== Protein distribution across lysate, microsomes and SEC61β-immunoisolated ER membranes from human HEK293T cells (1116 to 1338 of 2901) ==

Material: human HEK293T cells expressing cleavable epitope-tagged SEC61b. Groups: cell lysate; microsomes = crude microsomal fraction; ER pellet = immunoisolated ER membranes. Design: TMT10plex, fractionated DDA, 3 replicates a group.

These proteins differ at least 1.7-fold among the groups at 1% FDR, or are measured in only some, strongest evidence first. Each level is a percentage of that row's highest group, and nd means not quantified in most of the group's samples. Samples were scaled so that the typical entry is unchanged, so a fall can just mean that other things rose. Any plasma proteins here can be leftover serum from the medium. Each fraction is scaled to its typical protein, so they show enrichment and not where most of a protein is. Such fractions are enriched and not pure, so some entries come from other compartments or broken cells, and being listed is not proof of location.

symbol	cell lysate	microsomes	ER pellet
POLDIP2	84	27	100
ADISSP	34	33	100
CDK5	100	78	29
HIPK1	27	60	100
DDX21	28	100	43
PHB1	100	26	33
CCDC14	32	100	50
NPM1	73	100	24
RAB32	27	36	100
SMTN	27	37	100
RAB11FIP5	31	100	77
OBSL1	54	100	32
ATP5F1A	100	31	29
ABAT	100	29	57
TBCB	100	51	24
CLPP	100	33	40
NDUFAF7	70	33	100
PWP1	30	100	41
TRMT112	100	69	24
NOL12	27	100	58
SLC12A4	34	100	99
SRSF12	31	100	27
PLA2G15	24	37	100
CSTF3	100	56	32
EXTL3	20	35	100
ECI1	100	32	64
MOXD1	32	51	100
FBXO9	100	72	29
TTLL5	32	100	43
CNNM2	26	47	100
TRPM7	21	39	100
HERPUD2	25	62	100
CDK16	100	79	29
CPD	31	100	67
GPC1	30	41	100
MAP1LC3B2	28	45	100
SLCO4A1	26	51	100
TMED7	27	60	100
CCDC61	32	100	51
RAB11FIP1	33	100	65
STAM2	32	36	100
SYNGR1	34	88	100
TMEM201	21	27	100
FRRS1	30	86	100
FAT4	31	39	100
SLIT2	26	57	100
ATF6B	26	34	100
GPC6	27	41	100
DCP2	32	100	39
SLC35B2	27	54	100
SUCLG2	100	22	27
ATP5IF1	100	25	31
MEAK7	31	48	100
MTARC1	30	30	100
SLC38A2	33	80	100
ADCY6	27	42	100
BTBD2	31	100	56
SSBP1	100	31	50
CACHD1	28	59	100
PRKCQ	30	100	40
TRIM2	32	38	100
PCCA	47	31	100
GRPEL1	100	25	37
EMILIN3	24	43	100
ATP9A	30	65	100
INTS5	62	100	33
TRMT61B	100	31	39
PCNX3	25	48	100
UBE2E2	36	31	100
NCBP1	51	100	32
ARK2N	100	53	33
PEX10	31	52	100
ZNF696	25	58	100
DOCK6	27	49	100
TM9SF2	33	92	100
IQCB1	31	53	100
CDK12	100	80	31
ATP6V0D1	29	81	100
PI4K2A	34	100	68
CYB5R1	38	26	100
ACAT1	100	32	73
HSPA9	100	29	55
CLCN5	34	100	69
HNRNPA0	52	100	27
NOTCH2	29	44	100
GLCE	22	54	100
SERINC3	30	75	100
ZNF598	100	62	28
HNRNPA2B1	61	100	27
TSPYL1	31	100	44
FGFR2	100	81	29
NADK2	100	33	90
PIGA	34	32	100
PI4K2B	35	100	61
CWC27	100	91	31
LARS2	100	33	44
RPL10	30	100	47
COL18A1	32	30	100
HSD17B4	26	65	100
NEXN	43	100	34
MTRF1	100	53	29
PSMC3IP	28	48	100
REXO4	28	100	36
GLRX5	100	28	45
DDX3X	50	100	25
RTN2	29	38	100
UBE4A	23	51	100
CLNS1A	100	50	33
MRM3	100	29	59
ALDOC	100	74	29
ARHGEF1	45	32	100
MMUT	100	32	32
ARL2	51	32	100
BTBD9	30	98	100
DCAF4	29	100	80
PNPT1	100	34	71
HNRNPH3	57	100	22
IL1RAP	28	42	100
GTPBP10	100	29	41
TPP2	31	100	45
EIF3I	100	84	33
OXCT1	63	34	100
EHMT1	100	72	33
RABGAP1	100	58	34
GPT2	100	28	41
ATP7A	33	70	100
SMN1	30	100	51
FBLN1	30	56	100
ACAD11	26	66	100
RPLP2	27	100	29
ARHGAP5	100	44	34
DICER1	34	100	32
OAT	100	33	64
NDUFAF3	100	33	31
PHYH	27	52	100
BUB3	100	78	34
ABCB1	31	62	100
B4GAT1	18	42	100
POFUT1	31	94	100
MTIF3	48	28	100
SCRN1	48	33	100
CROT	24	53	100
ZC3H3	30	100	97
CLPX	100	35	41
DNAJB4	27	30	100
EDC4	34	100	41
ACOT8	33	68	100
EEF1A2	100	89	35
IVD	100	34	40
SDF4	26	61	100
TMEM74B	34	67	100
SCARB1	30	56	100
GDI1	100	65	29
ATP13A3	30	94	100
PDHA1	100	32	62
ACSL1	29	38	100
TUBGCP5	31	50	100
THUMPD3	39	33	100
MAP3K1	27	77	100
RMDN1	100	30	59
KLRG2	27	38	100
MRPS34	100	43	26
MRPL46	100	32	45
NAE1	100	58	31
AIFM1	100	30	48
MAGOH	28	100	29
RAB27A	30	50	100
RHOT2	33	36	100
DDT	100	58	30
PIBF1	37	100	39
GOSR1	30	100	94
EEF1A1P5	100	86	34
BAX	100	39	35
ACADM	100	35	45
DDX24	32	100	41
MRRF	100	31	62
NSF	30	100	53
CROCC	33	36	100
SPAG9	100	50	34
CAPN2	100	59	36
CPS1	37	39	100
CHCHD3	100	25	40
BAZ1B	72	100	20
NDE1	29	38	100
PECR	26	63	100
MTPAP	100	20	26
SHPK	100	63	29
MAN1A1	33	71	100
CSE1L	100	53	32
SOX13	32	100	29
ERLEC1	20	25	100
ATP5PD	100	30	37
ZW10	30	41	100
PRKD3	32	49	100
SNRPD2	47	100	24
PMPCB	100	23	38
HEATR5A	25	26	100
CEMIP2	30	100	100
TRMT11	100	45	32
PRDX3	100	32	37
STRN	33	64	100
HIBCH	100	36	70
RRP1	37	100	24
EBNA1BP2	24	100	42
LYSMD4	33	100	73
SUPT16H	100	49	32
PDLIM5	100	66	27
FAM219B	36	100	67
WBP4	96	100	27
NDUFA10	100	34	43
PJA1	30	47	100
LONP1	100	22	51
FGFR3	100	82	31
PPT1	24	40	100
ACTBL2	62	100	30
YWHAZ	100	73	32
MRPL53	100	33	50
ATP7B	33	56	100
SYF2	31	100	56
CPPED1	37	41	100
DNAJC2	100	62	37
MRPL12	100	34	30
SNRPA	66	100	26